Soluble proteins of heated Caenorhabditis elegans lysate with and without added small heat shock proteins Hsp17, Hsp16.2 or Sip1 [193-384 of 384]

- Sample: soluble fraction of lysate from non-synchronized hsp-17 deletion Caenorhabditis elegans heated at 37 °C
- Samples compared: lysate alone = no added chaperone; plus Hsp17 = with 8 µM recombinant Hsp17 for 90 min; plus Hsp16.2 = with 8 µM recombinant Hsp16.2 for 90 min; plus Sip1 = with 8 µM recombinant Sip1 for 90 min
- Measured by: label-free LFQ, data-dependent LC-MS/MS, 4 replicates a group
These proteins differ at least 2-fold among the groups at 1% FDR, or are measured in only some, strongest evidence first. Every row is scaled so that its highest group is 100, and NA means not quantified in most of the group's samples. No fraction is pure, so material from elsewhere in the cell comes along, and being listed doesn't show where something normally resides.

- glf-1 (Amino_oxidase domain-containing protein) | lysate alone = 92, plus Hsp17 = 72, plus Hsp16.2 = 100, plus Sip1 = 46
- gst-4 (Glutathione S-transferase 4) | lysate alone = 100, plus Hsp17 = 69, plus Hsp16.2 = 94, plus Sip1 = 32
- tps-2 (Alpha,alpha-trehalose-phosphate synthase [UDP-forming] 2) | lysate alone = 97, plus Hsp17 = 80, plus Hsp16.2 = 100, plus Sip1 = 42
- CELE_Y18H1A.4 (Histidine phosphatase family protein) | lysate alone = 90, plus Hsp17 = 62, plus Hsp16.2 = 100, plus Sip1 = 42
- nuo-1 (NADH dehydrogenase [ubiquinone] flavoprotein 1, mitochondrial) | lysate alone = 100, plus Hsp17 = 72, plus Hsp16.2 = 96, plus Sip1 = 46
- let-711 (CCR4-NOT transcription complex subunit let-711) | lysate alone = 90, plus Hsp17 = 74, plus Hsp16.2 = 100, plus Sip1 = 38
- eif-3.F (Eukaryotic translation initiation factor 3 subunit F) | lysate alone = 89, plus Hsp17 = 75, plus Hsp16.2 = 100, plus Sip1 = 47
- klo-1 (KLOtho (Mammalian aging-associated protein) homolog) | lysate alone = 74, plus Hsp17 = 86, plus Hsp16.2 = 46, plus Sip1 = 100
- gyf-1 (GYF domain-containing protein gyf-1) | lysate alone = 45, plus Hsp17 = 67, plus Hsp16.2 = 56, plus Sip1 = 100
- abts-1 (Anion exchange protein) | lysate alone = 100, plus Hsp17 = 75, plus Hsp16.2 = 90, plus Sip1 = 45
- hpo-19 (NADH-cytochrome b5 reductase) | lysate alone = 85, plus Hsp17 = 68, plus Hsp16.2 = 100, plus Sip1 = 44
- C08B6.8 (Probable oligoribonuclease) | lysate alone = 100, plus Hsp17 = 66, plus Hsp16.2 = 86, plus Sip1 = 46
- ZK1098.4 (Translation initiation factor eIF2B subunit alpha) | lysate alone = 94, plus Hsp17 = 69, plus Hsp16.2 = 100, plus Sip1 = 45
- ddx-23 (RNA helicase) | lysate alone = 100, plus Hsp17 = 34, plus Hsp16.2 = 94, plus Sip1 = 67
- irg-7 (Protein irg-7) | lysate alone = 74, plus Hsp17 = 29, plus Hsp16.2 = 71, plus Sip1 = 100
- CELE_Y73F8A.24 (General transcription factor IIH subunit 4) | lysate alone = 79, plus Hsp17 = 51, plus Hsp16.2 = 100, plus Sip1 = 42
- ZK512.2 (Probable ATP-dependent RNA helicase DDX55 homolog) | lysate alone = 100, plus Hsp17 = 43, plus Hsp16.2 = 74, plus Sip1 = 80
- sft-4 (Surfeit locus protein 4 homolog) | lysate alone = 100, plus Hsp17 = 41, plus Hsp16.2 = 61, plus Sip1 = 40
- mrps-22 (Mitochondrial Ribosomal Protein, Small) | lysate alone = 96, plus Hsp17 = 31, plus Hsp16.2 = 74, plus Sip1 = 100
- adah-1 (A_deaminase domain-containing protein) | lysate alone = 77, plus Hsp17 = 33, plus Hsp16.2 = 74, plus Sip1 = 100
- top-2 (DNA topoisomerase 2 top-2) | lysate alone = 100, plus Hsp17 = 48, plus Hsp16.2 = 88, plus Sip1 = 63
- arl-1 (ADP-ribosylation factor-like protein 1) | lysate alone = 62, plus Hsp17 = 73, plus Hsp16.2 = 100, plus Sip1 = 42
- klp-7 (Kinesin-like protein) | lysate alone = 100, plus Hsp17 = 43, plus Hsp16.2 = 82, plus Sip1 = 25
- rpb-11 (Probable DNA-directed RNA polymerase II subunit RPB11) | lysate alone = 79, plus Hsp17 = 80, plus Hsp16.2 = 100, plus Sip1 = 41
- swsn-6 (SWI/SNF nucleosome remodeling complex component) | lysate alone = 84, plus Hsp17 = 68, plus Hsp16.2 = 100, plus Sip1 = 49
- ttll-12 (Tubulin--tyrosine ligase-like protein 12) | lysate alone = 88, plus Hsp17 = 77, plus Hsp16.2 = 100, plus Sip1 = 46
- mrps-35 (MRP-S28 domain-containing protein) | lysate alone = 72, plus Hsp17 = 40, plus Hsp16.2 = 82, plus Sip1 = 100
- eif-3.l (Eukaryotic translation initiation factor 3 subunit L) | lysate alone = 92, plus Hsp17 = 72, plus Hsp16.2 = 100, plus Sip1 = 48
- vps-35 (Vacuolar protein sorting-associated protein 35) | lysate alone = 90, plus Hsp17 = 57, plus Hsp16.2 = 100, plus Sip1 = 43
- CELE_Y39A3CL.4 (TLDc domain-containing protein) | lysate alone = 79, plus Hsp17 = 52, plus Hsp16.2 = 100, plus Sip1 = 39
- CELE_F53F4.11 (Ribosomal L1 domain-containing protein) | lysate alone = 82, plus Hsp17 = 28, plus Hsp16.2 = 53, plus Sip1 = 100
- coq-6 (Ubiquinone biosynthesis monooxygenase COQ6, mitochondrial) | lysate alone = 100, plus Hsp17 = 59, plus Hsp16.2 = 99, plus Sip1 = 43
- gfm-1 (Elongation factor G, mitochondrial) | lysate alone = 100, plus Hsp17 = 76, plus Hsp16.2 = 99, plus Sip1 = 48
- F10C2.4 (DNA polymerase delta catalytic subunit) | lysate alone = 100, plus Hsp17 = 65, plus Hsp16.2 = 84, plus Sip1 = 30
- mpk-1 (Mitogen-activated protein kinase mpk-1) | lysate alone = 89, plus Hsp17 = 84, plus Hsp16.2 = 100, plus Sip1 = 37
- C18A3.3 (Probable rRNA-processing protein EBP2 homolog) | lysate alone = 53, plus Hsp17 = 42, plus Hsp16.2 = 48, plus Sip1 = 100
- trd-1 (Tetratricopeptide repeat-containing protein trd-1) | lysate alone = 88, plus Hsp17 = 92, plus Hsp16.2 = 100, plus Sip1 = 45
- hmgs-1 (Hydroxymethylglutaryl-CoA synthase) | lysate alone = 73, plus Hsp17 = 100, plus Hsp16.2 = 44, plus Sip1 = 31
- spl-1 (Sphingosine-1-phosphate lyase) | lysate alone = 89, plus Hsp17 = 73, plus Hsp16.2 = 100, plus Sip1 = 48
- pde-4 (Probable 3',5'-cyclic-AMP phosphodiesterase pde-4) | lysate alone = 100, plus Hsp17 = 43, plus Hsp16.2 = 89, plus Sip1 = 42
- CELE_F29B9.11 (Cytochrome c oxidase polypeptide VIIc) | lysate alone = 89, plus Hsp17 = 66, plus Hsp16.2 = 100, plus Sip1 = 48
- stl-1 (Stomatin-like protein stl-1) | lysate alone = 78, plus Hsp17 = 73, plus Hsp16.2 = 100, plus Sip1 = 40
- plc-4 (Phosphoinositide phospholipase C) | lysate alone = 100, plus Hsp17 = 81, plus Hsp16.2 = 86, plus Sip1 = 47
- haf-4 (HAlF transporter (PGP related)) | lysate alone = 100, plus Hsp17 = 68, plus Hsp16.2 = 98, plus Sip1 = 31
- lst-4 (Sorting nexin lst-4) | lysate alone = 45, plus Hsp17 = 71, plus Hsp16.2 = 64, plus Sip1 = 100
- ncbp-1 (Nuclear cap-binding protein subunit 1) | lysate alone = 89, plus Hsp17 = 67, plus Hsp16.2 = 100, plus Sip1 = 42
- elo-6 (Long chain fatty acid elongase 6) | lysate alone = 100, plus Hsp17 = 61, plus Hsp16.2 = 86, plus Sip1 = 47
- scc-3 (Cohesin subunit scc-3) | lysate alone = 100, plus Hsp17 = 70, plus Hsp16.2 = 88, plus Sip1 = 36
- exos-2 (Exosome complex component RRP4 homolog) | lysate alone = 100, plus Hsp17 = 38, plus Hsp16.2 = 92, plus Sip1 = 44
- sftb-1 (SF3b1 domain-containing protein) | lysate alone = 95, plus Hsp17 = 81, plus Hsp16.2 = 100, plus Sip1 = 50
- mma-1 (Leucine-rich PPR motif-containing protein, mitochondrial) | lysate alone = 81, plus Hsp17 = 56, plus Hsp16.2 = 100, plus Sip1 = 35
- CELE_F10E7.5 (Ribosome assembly factor mrt4) | lysate alone = 89, plus Hsp17 = 43, plus Hsp16.2 = 93, plus Sip1 = 100
- ubr-5 (UBR E3 ubiquitin ligase homolog) | lysate alone = 100, plus Hsp17 = 86, plus Hsp16.2 = 78, plus Sip1 = 39
- myo-3 (Myosin-3) | lysate alone = 85, plus Hsp17 = 81, plus Hsp16.2 = 100, plus Sip1 = 48
- map-1 (Methionine aminopeptidase) | lysate alone = 83, plus Hsp17 = 93, plus Hsp16.2 = 100, plus Sip1 = 47
- CELE_Y38A10A.7 (N-alpha-acetyltransferase 40) | lysate alone = 50, plus Hsp17 = 51, plus Hsp16.2 = 100, plus Sip1 = 30
- CELE_Y62F5A.9 (Uncharacterized protein) | lysate alone = 99, plus Hsp17 = 100, plus Hsp16.2 = 35, plus Sip1 = 93
- CELE_T22B7.3 (Amidinotransferase) | lysate alone = 84, plus Hsp17 = 97, plus Hsp16.2 = 100, plus Sip1 = 47
- pid-3 (Protein pid-3) | lysate alone = 77, plus Hsp17 = 37, plus Hsp16.2 = 100, plus Sip1 = 41
- mct-4 (MFS domain-containing protein) | lysate alone = 100, plus Hsp17 = NA, plus Hsp16.2 = 89, plus Sip1 = 36
- abcf-3 (ABC transporter, class F) | lysate alone = 95, plus Hsp17 = 72, plus Hsp16.2 = 100, plus Sip1 = 49
- mcm-2 (DNA replication licensing factor MCM2) | lysate alone = 100, plus Hsp17 = 60, plus Hsp16.2 = 84, plus Sip1 = 38
- hrpu-2 (Heterogeneous nuclear RibonucleoProtein U) | lysate alone = 100, plus Hsp17 = 28, plus Hsp16.2 = 85, plus Sip1 = 72
- lec-8 (Probable galaptin lec-8) | lysate alone = 62, plus Hsp17 = 77, plus Hsp16.2 = 48, plus Sip1 = 100
- CELE_Y7A5A.1 (Delta(24)-sterol reductase) | lysate alone = 98, plus Hsp17 = 72, plus Hsp16.2 = 100, plus Sip1 = 46
- clec-91 (C-type lectin domain-containing protein 91) | lysate alone = 100, plus Hsp17 = 64, plus Hsp16.2 = 85, plus Sip1 = 49
- garr-1 (Probable H/ACA ribonucleoprotein complex subunit 1-like protein) | lysate alone = 100, plus Hsp17 = 46, plus Hsp16.2 = 53, plus Sip1 = 99
- CELE_M01G5.3 (Transmembrane protein 120 homolog) | lysate alone = 100, plus Hsp17 = 65, plus Hsp16.2 = 90, plus Sip1 = 44
- valv-1 (LIM zinc-binding domain-containing protein) | lysate alone = 73, plus Hsp17 = 42, plus Hsp16.2 = 100, plus Sip1 = 93
- let-716 (rRNA biogenesis protein RRP5) | lysate alone = 100, plus Hsp17 = 38, plus Hsp16.2 = 59, plus Sip1 = 88
- dyf-2 (WD repeat-containing protein dyf-2) | lysate alone = NA, plus Hsp17 = 100, plus Hsp16.2 = 36, plus Sip1 = 39
- pcyt-2.1 (CTP_transf_like domain-containing protein) | lysate alone = 76, plus Hsp17 = 70, plus Hsp16.2 = 100, plus Sip1 = 50
- CELE_F49D11.10 (WD_REPEATS_REGION domain-containing protein) | lysate alone = 100, plus Hsp17 = 46, plus Hsp16.2 = 58, plus Sip1 = 30
- rab-14 (Ras-related protein Rab-14) | lysate alone = 95, plus Hsp17 = 82, plus Hsp16.2 = 100, plus Sip1 = 47
- mrp-4 (Multidrug resistance-associated protein 1) | lysate alone = 42, plus Hsp17 = 100, plus Hsp16.2 = 53, plus Sip1 = 42
- rpb-3 (RPOLD domain-containing protein) | lysate alone = 95, plus Hsp17 = 69, plus Hsp16.2 = 100, plus Sip1 = 48
- C49A9.6 (MATH (Meprin-associated Traf homology) domain containing) | lysate alone = 100, plus Hsp17 = 45, plus Hsp16.2 = 90, plus Sip1 = 50
- sec-8 (Exocyst complex component 4) | lysate alone = 100, plus Hsp17 = 44, plus Hsp16.2 = 58, plus Sip1 = 35
- vps-2 (Related to yeast Vacuolar Protein Sorting factor) | lysate alone = 45, plus Hsp17 = 59, plus Hsp16.2 = 42, plus Sip1 = 100
- hpo-27 (Maestro heat-like repeat-containing protein family member 1 homolog) | lysate alone = 100, plus Hsp17 = 33, plus Hsp16.2 = 58, plus Sip1 = NA
- CELE_T06E6.1 (WD repeat-containing protein 74) | lysate alone = 84, plus Hsp17 = 76, plus Hsp16.2 = 100, plus Sip1 = 43
- phb-2 (Mitochondrial prohibitin complex protein 2) | lysate alone = 84, plus Hsp17 = 77, plus Hsp16.2 = 100, plus Sip1 = 43
- mppb-1 (Mitochondrial-processing peptidase subunit beta) | lysate alone = 93, plus Hsp17 = 82, plus Hsp16.2 = 100, plus Sip1 = 38
- CELE_F53F1.3 (Aldo_ket_red domain-containing protein) | lysate alone = 89, plus Hsp17 = 68, plus Hsp16.2 = 100, plus Sip1 = 46
- spl-3 (Sphingosine Phosphate Lyase) | lysate alone = 97, plus Hsp17 = 61, plus Hsp16.2 = 100, plus Sip1 = 38
- atgp-1 (Aamy domain-containing protein) | lysate alone = 100, plus Hsp17 = 75, plus Hsp16.2 = 97, plus Sip1 = 50
- moma-1 (MICOS complex subunit MIC27) | lysate alone = 66, plus Hsp17 = 100, plus Hsp16.2 = 78, plus Sip1 = 33
- deps-1 (P-granule-associated protein deps-1) | lysate alone = 85, plus Hsp17 = 58, plus Hsp16.2 = 100, plus Sip1 = 45
- mev-1 (Succinate dehydrogenase cytochrome b560 subunit, mitochondrial) | lysate alone = 100, plus Hsp17 = 66, plus Hsp16.2 = 99, plus Sip1 = 50
- sar-1 (Small COPII coat GTPase SAR1) | lysate alone = 85, plus Hsp17 = 58, plus Hsp16.2 = 100, plus Sip1 = 50
- B0416.5 (Uncharacterized protein B0416.5) | lysate alone = 89, plus Hsp17 = 44, plus Hsp16.2 = 100, plus Sip1 = 44
- set-26 (Histone-lysine N-methyltransferase set-26) | lysate alone = 70, plus Hsp17 = 51, plus Hsp16.2 = 45, plus Sip1 = 100
- exos-9 (Exosome complex component RRP45) | lysate alone = 86, plus Hsp17 = 98, plus Hsp16.2 = 49, plus Sip1 = 100
- sipa-1 (Rap-GAP domain-containing protein) | lysate alone = 82, plus Hsp17 = 80, plus Hsp16.2 = 100, plus Sip1 = 47
- C44C1.6 (Neuropeptide-Like Protein) | lysate alone = 36, plus Hsp17 = 35, plus Hsp16.2 = 45, plus Sip1 = 100
- CELE_H06I04.3 (rRNA methyltransferase) | lysate alone = 99, plus Hsp17 = 38, plus Hsp16.2 = 69, plus Sip1 = 100
- mcm-6 (DNA replication licensing factor mcm-6) | lysate alone = 86, plus Hsp17 = 100, plus Hsp16.2 = 64, plus Sip1 = 32
- set-27 (SET domain-containing protein) | lysate alone = 98, plus Hsp17 = 48, plus Hsp16.2 = 100, plus Sip1 = 58
- hil-1 (Histone H1.X) | lysate alone = 82, plus Hsp17 = 49, plus Hsp16.2 = 71, plus Sip1 = 100
- cdk-1 (Cyclin-dependent kinase 1) | lysate alone = 100, plus Hsp17 = 38, plus Hsp16.2 = 45, plus Sip1 = NA
- npp-23 (Nuclear Pore complex Protein) | lysate alone = 96, plus Hsp17 = 76, plus Hsp16.2 = 100, plus Sip1 = 49
- cdr-6 (CaDmium Responsive) | lysate alone = 100, plus Hsp17 = 80, plus Hsp16.2 = 93, plus Sip1 = 46
- fecl-1 (FErroChelatase-Like) | lysate alone = 100, plus Hsp17 = 70, plus Hsp16.2 = 79, plus Sip1 = 41
- mcm-3 (DNA helicase) | lysate alone = 69, plus Hsp17 = 58, plus Hsp16.2 = 100, plus Sip1 = 48
- F42H10.3 (LIM and SH3 domain protein F42H10.3) | lysate alone = 62, plus Hsp17 = 100, plus Hsp16.2 = 48, plus Sip1 = 84
- CELE_ZK858.6 (Transmembrane 9 superfamily member) | lysate alone = 84, plus Hsp17 = 66, plus Hsp16.2 = 100, plus Sip1 = 34
- mcm-5 (DNA replication licensing factor mcm-5) | lysate alone = 88, plus Hsp17 = 65, plus Hsp16.2 = 100, plus Sip1 = 49
- pdhk-2 (Probable [pyruvate dehydrogenase (acetyl-transferring)] kinase, mitochondrial) | lysate alone = 84, plus Hsp17 = 76, plus Hsp16.2 = 100, plus Sip1 = 39
- gst-20 (Glutathione S-Transferase) | lysate alone = 54, plus Hsp17 = 70, plus Hsp16.2 = 46, plus Sip1 = 100
- npp-18 (Nucleoporin SEH1) | lysate alone = 63, plus Hsp17 = 38, plus Hsp16.2 = 66, plus Sip1 = 100
- cdc-5l (Cell Division Cycle related) | lysate alone = 82, plus Hsp17 = 39, plus Hsp16.2 = 73, plus Sip1 = 100
- mlcd-1 (MaLonyl CoA Decarboxylase) | lysate alone = 100, plus Hsp17 = 53, plus Hsp16.2 = 98, plus Sip1 = 46
- spd-5 (Spindle-defective protein 5) | lysate alone = 50, plus Hsp17 = 45, plus Hsp16.2 = 41, plus Sip1 = 100
- kcc-2 (K+/Cl-Cotransporter) | lysate alone = 97, plus Hsp17 = 54, plus Hsp16.2 = 100, plus Sip1 = 33
- taco-1 (Translational Activator of Cytochrome c Oxidase) | lysate alone = 57, plus Hsp17 = 39, plus Hsp16.2 = 49, plus Sip1 = 100
- apm-1 (MHD domain-containing protein) | lysate alone = 81, plus Hsp17 = 36, plus Hsp16.2 = 100, plus Sip1 = 56
- odr-8 (Ufm1-specific protease) | lysate alone = 95, plus Hsp17 = 76, plus Hsp16.2 = 100, plus Sip1 = 46
- lin-61 (Protein lin-61) | lysate alone = 100, plus Hsp17 = 76, plus Hsp16.2 = 92, plus Sip1 = 37
- ugt-49 (UDP-glucuronosyltransferase) | lysate alone = 90, plus Hsp17 = 85, plus Hsp16.2 = 100, plus Sip1 = 48
- ZK637.14 (Uncharacterized RING finger protein ZK637.14) | lysate alone = 44, plus Hsp17 = 60, plus Hsp16.2 = 47, plus Sip1 = 100
- mrps-11 (Mitochondrial Ribosomal Protein, Small) | lysate alone = 98, plus Hsp17 = 49, plus Hsp16.2 = 100, plus Sip1 = 83
- pacs-1 (Phosphofurin Acidic Cluster Sorting protein homolog) | lysate alone = 56, plus Hsp17 = 89, plus Hsp16.2 = 45, plus Sip1 = 100
- CELE_Y105E8B.9 (Beta-glucuronidase) | lysate alone = 41, plus Hsp17 = 69, plus Hsp16.2 = 53, plus Sip1 = 100
- CELE_F25G6.9 (Signal recognition particle 14 kDa protein) | lysate alone = 86, plus Hsp17 = 58, plus Hsp16.2 = 100, plus Sip1 = 41
- C45B2.1 (Neuropeptide-Like Protein) | lysate alone = 49, plus Hsp17 = 96, plus Hsp16.2 = 56, plus Sip1 = 100
- cpin-1 (Amidohydro-rel domain-containing protein) | lysate alone = 100, plus Hsp17 = 91, plus Hsp16.2 = 100, plus Sip1 = 49
- CELE_F45G2.7 (COMM domain-containing protein) | lysate alone = 100, plus Hsp17 = 84, plus Hsp16.2 = 49, plus Sip1 = NA
- algn-11 (GDP-Man:Man(3)GlcNAc(2)-PP-Dol alpha-1,2-mannosyltransferase) | lysate alone = 80, plus Hsp17 = NA, plus Hsp16.2 = 100, plus Sip1 = 41
- ugt-46 (Putative UDP-glucuronosyltransferase ugt-46) | lysate alone = 98, plus Hsp17 = 51, plus Hsp16.2 = 100, plus Sip1 = 39
- pqn-53 (Prion-like-(Q/N-rich)-domain-bearing protein) | lysate alone = 85, plus Hsp17 = 48, plus Hsp16.2 = 80, plus Sip1 = 100
- myo-6 (Myosin motor domain-containing protein) | lysate alone = 97, plus Hsp17 = 54, plus Hsp16.2 = 100, plus Sip1 = 39
- tomm-70 (Mitochondrial import receptor subunit tomm-70) | lysate alone = 87, plus Hsp17 = 55, plus Hsp16.2 = 100, plus Sip1 = 44
- nas-20 (Zinc metalloproteinase nas-20) | lysate alone = 40, plus Hsp17 = NA, plus Hsp16.2 = 64, plus Sip1 = 100
- CELE_M01H9.3 (Expressed conserved protein) | lysate alone = 47, plus Hsp17 = 100, plus Hsp16.2 = 48, plus Sip1 = 81
- spcs-1 (Signal peptidase complex subunit 1) | lysate alone = 89, plus Hsp17 = 89, plus Hsp16.2 = 100, plus Sip1 = 46
- stip-1 (Septin and tuftelin-interacting protein 1 homolog) | lysate alone = 49, plus Hsp17 = 49, plus Hsp16.2 = 100, plus Sip1 = NA
- CELE_T06E6.10 (TIL domain-containing protein) | lysate alone = 100, plus Hsp17 = NA, plus Hsp16.2 = 45, plus Sip1 = NA
- npr-10 (G_PROTEIN_RECEP_F1_2 domain-containing protein) | lysate alone = 100, plus Hsp17 = 87, plus Hsp16.2 = 89, plus Sip1 = 40
- CELE_M01B12.4 (Ensconsin) | lysate alone = 55, plus Hsp17 = 89, plus Hsp16.2 = 46, plus Sip1 = 100
- mcm-4 (DNA replication licensing factor mcm-4) | lysate alone = 98, plus Hsp17 = 97, plus Hsp16.2 = 100, plus Sip1 = 46
- clec-266 (C-type lectin domain-containing protein) | lysate alone = 91, plus Hsp17 = 90, plus Hsp16.2 = 100, plus Sip1 = 49
- CELE_F54B8.4 (Small, acid-soluble spore protein gamma-type) | lysate alone = 39, plus Hsp17 = 78, plus Hsp16.2 = 43, plus Sip1 = 100
- dhs-22 (DeHydrogenases, Short chain) | lysate alone = 79, plus Hsp17 = 75, plus Hsp16.2 = 100, plus Sip1 = 49
- panl-3 (PAN2-PAN3 deadenylation complex subunit PAN3) | lysate alone = 100, plus Hsp17 = 75, plus Hsp16.2 = 91, plus Sip1 = 46
- irg-1 (Protein irg-1) | lysate alone = 39, plus Hsp17 = 73, plus Hsp16.2 = NA, plus Sip1 = 100
- clec-61 (C-type LECtin) | lysate alone = 82, plus Hsp17 = 93, plus Hsp16.2 = 46, plus Sip1 = 100
- npp-5 (Nuclear pore complex protein 5) | lysate alone = 100, plus Hsp17 = 45, plus Hsp16.2 = 82, plus Sip1 = NA
- eif-2bbeta (Eukaryotic Initiation Factor) | lysate alone = 100, plus Hsp17 = 95, plus Hsp16.2 = 91, plus Sip1 = 43
- ngp-1 (Nucleolar GTP-binding protein 2) | lysate alone = 100, plus Hsp17 = 47, plus Hsp16.2 = 77, plus Sip1 = 74
- mrps-23 (Small ribosomal subunit protein mS23) | lysate alone = 100, plus Hsp17 = 49, plus Hsp16.2 = 94, plus Sip1 = 75
- T09B9.4 (Uncharacterized protein T09B9.4) | lysate alone = 39, plus Hsp17 = 54, plus Hsp16.2 = 62, plus Sip1 = 100
- mrp-1 (ABC-type glutathione-S-conjugate transporter) | lysate alone = 71, plus Hsp17 = 92, plus Hsp16.2 = 42, plus Sip1 = 100
- smg-2 (Regulator of nonsense transcripts 1) | lysate alone = 100, plus Hsp17 = 85, plus Hsp16.2 = 80, plus Sip1 = 40
- ZK686.3 (Probable dolichyl-diphosphooligosaccharide--protein glycosyltransferase subunit 3) | lysate alone = 93, plus Hsp17 = 69, plus Hsp16.2 = 100, plus Sip1 = 48
- pfd-6 (Probable prefoldin subunit 6) | lysate alone = 50, plus Hsp17 = 90, plus Hsp16.2 = 56, plus Sip1 = 100
- mtpn-1 (ANK_REP_REGION domain-containing protein) | lysate alone = 64, plus Hsp17 = 81, plus Hsp16.2 = 46, plus Sip1 = 100
- cyn-4 (Peptidyl-prolyl cis-trans isomerase 4) | lysate alone = 92, plus Hsp17 = 41, plus Hsp16.2 = 100, plus Sip1 = 57
- spg-7 (AFG3-like protein spg-7) | lysate alone = 100, plus Hsp17 = 63, plus Hsp16.2 = 79, plus Sip1 = 40
- pinn-4 (Peptidyl-prolyl cis-trans isomerase) | lysate alone = 49, plus Hsp17 = 81, plus Hsp16.2 = 61, plus Sip1 = 100
- CELE_ZK622.5 (Cadherin domain-containing protein) | lysate alone = 84, plus Hsp17 = 100, plus Hsp16.2 = 48, plus Sip1 = 71
- pgl-3 (Guanyl-specific ribonuclease pgl-3) | lysate alone = 93, plus Hsp17 = 74, plus Hsp16.2 = 100, plus Sip1 = 43
- ash-2 (Set1/Ash2 histone methyltransferase complex subunit ash-2) | lysate alone = 100, plus Hsp17 = 43, plus Hsp16.2 = 100, plus Sip1 = 59
- CELE_Y62H9A.5 (Conserved secreted protein) | lysate alone = 65, plus Hsp17 = 100, plus Hsp16.2 = 49, plus Sip1 = 83
- csn-2 (COP9 signalosome complex subunit 2) | lysate alone = 94, plus Hsp17 = 61, plus Hsp16.2 = 100, plus Sip1 = 44
- CELE_D1005.2 (UTP--glucose-1-phosphate uridylyltransferase) | lysate alone = 84, plus Hsp17 = 49, plus Hsp16.2 = 100, plus Sip1 = 79
- nmat-2 (Nicotinamide/nicotinic acid mononucleotide adenylyltransferase 2) | lysate alone = 85, plus Hsp17 = 81, plus Hsp16.2 = 100, plus Sip1 = 49
- CELE_R186.3 (Signal recognition particle receptor subunit beta) | lysate alone = 86, plus Hsp17 = 49, plus Hsp16.2 = 100, plus Sip1 = 80
- ufbp-1 (DDRGK domain-containing protein 1) | lysate alone = 71, plus Hsp17 = 100, plus Hsp16.2 = 75, plus Sip1 = 43
- tost-1 (Protein tost-1) | lysate alone = 53, plus Hsp17 = 73, plus Hsp16.2 = 45, plus Sip1 = 100
- mrps-34 (Mitochondrial Ribosomal Protein, Small) | lysate alone = 100, plus Hsp17 = 90, plus Hsp16.2 = 96, plus Sip1 = 47
- CELE_F40F8.5 (Secreted protein) | lysate alone = 55, plus Hsp17 = 100, plus Hsp16.2 = 61, plus Sip1 = 49
- trpp-11 (Foie-gras_1 domain-containing protein) | lysate alone = 72, plus Hsp17 = 88, plus Hsp16.2 = 100, plus Sip1 = 50
- prp-6 (PRP6 homolog) | lysate alone = 74, plus Hsp17 = 54, plus Hsp16.2 = 100, plus Sip1 = 46
- gsa-1 (G protein, Subunit Alpha) | lysate alone = 84, plus Hsp17 = 88, plus Hsp16.2 = 100, plus Sip1 = 47
- CELE_T12B3.3 (GP-PDE domain-containing protein) | lysate alone = 89, plus Hsp17 = 65, plus Hsp16.2 = 100, plus Sip1 = 48
- lsm-7 (Sm domain-containing protein) | lysate alone = 61, plus Hsp17 = 45, plus Hsp16.2 = 66, plus Sip1 = 100
- CELE_W04C9.4 (Uncharacterized protein) | lysate alone = 72, plus Hsp17 = 67, plus Hsp16.2 = 49, plus Sip1 = 100
- far-5 (Fatty Acid/Retinol binding protein) | lysate alone = 70, plus Hsp17 = 74, plus Hsp16.2 = 46, plus Sip1 = 100
- C23H3.2 (DUF3810 domain-containing protein) | lysate alone = 100, plus Hsp17 = 94, plus Hsp16.2 = NA, plus Sip1 = 45
- CELE_W09B6.4 (Elongator complex protein 5) | lysate alone = 100, plus Hsp17 = 80, plus Hsp16.2 = 96, plus Sip1 = 44
- smrd-1 (SWI/SNF-related matrix-associated actin-dependent regulator of chromatin subfamily A containing DEAD/H box 1 homolog) | lysate alone = 100, plus Hsp17 = 82, plus Hsp16.2 = 97, plus Sip1 = 50
- CELE_H42K12.3 (Apple domain-containing protein) | lysate alone = 51, plus Hsp17 = 69, plus Hsp16.2 = 49, plus Sip1 = 100
- imb-2 (Importin N-terminal domain-containing protein) | lysate alone = 85, plus Hsp17 = 74, plus Hsp16.2 = 100, plus Sip1 = 48
- pud-3 (5C820) | lysate alone = 100, plus Hsp17 = 96, plus Hsp16.2 = 90, plus Sip1 = 50
- mig-2 (Rac-like GTPase) | lysate alone = 100, plus Hsp17 = 78, plus Hsp16.2 = 75, plus Sip1 = 49
- sel-9 (Suppressor/enhancer of lin-12 protein 9) | lysate alone = 80, plus Hsp17 = 100, plus Hsp16.2 = 68, plus Sip1 = 45
- cogc-5 (Conserved oligomeric Golgi complex subunit 5) | lysate alone = 74, plus Hsp17 = 58, plus Hsp16.2 = 100, plus Sip1 = 49
- CELE_D1081.7 (HTH OST-type domain-containing protein) | lysate alone = 91, plus Hsp17 = 47, plus Hsp16.2 = 75, plus Sip1 = 100
- spcs-3 (Signal peptidase complex subunit 3) | lysate alone = 85, plus Hsp17 = 68, plus Hsp16.2 = 100, plus Sip1 = 49
- ugt-45 (Glucuronosyltransferase) | lysate alone = 67, plus Hsp17 = 50, plus Hsp16.2 = 100, plus Sip1 = NA
- CELE_Y57G11C.43 (Protein KTI12 homolog) | lysate alone = 72, plus Hsp17 = 49, plus Hsp16.2 = 100, plus Sip1 = NA
- BE0003N10.1 (Polyribonucleotide nucleotidyltransferase) | lysate alone = 100, plus Hsp17 = 64, plus Hsp16.2 = 98, plus Sip1 = 49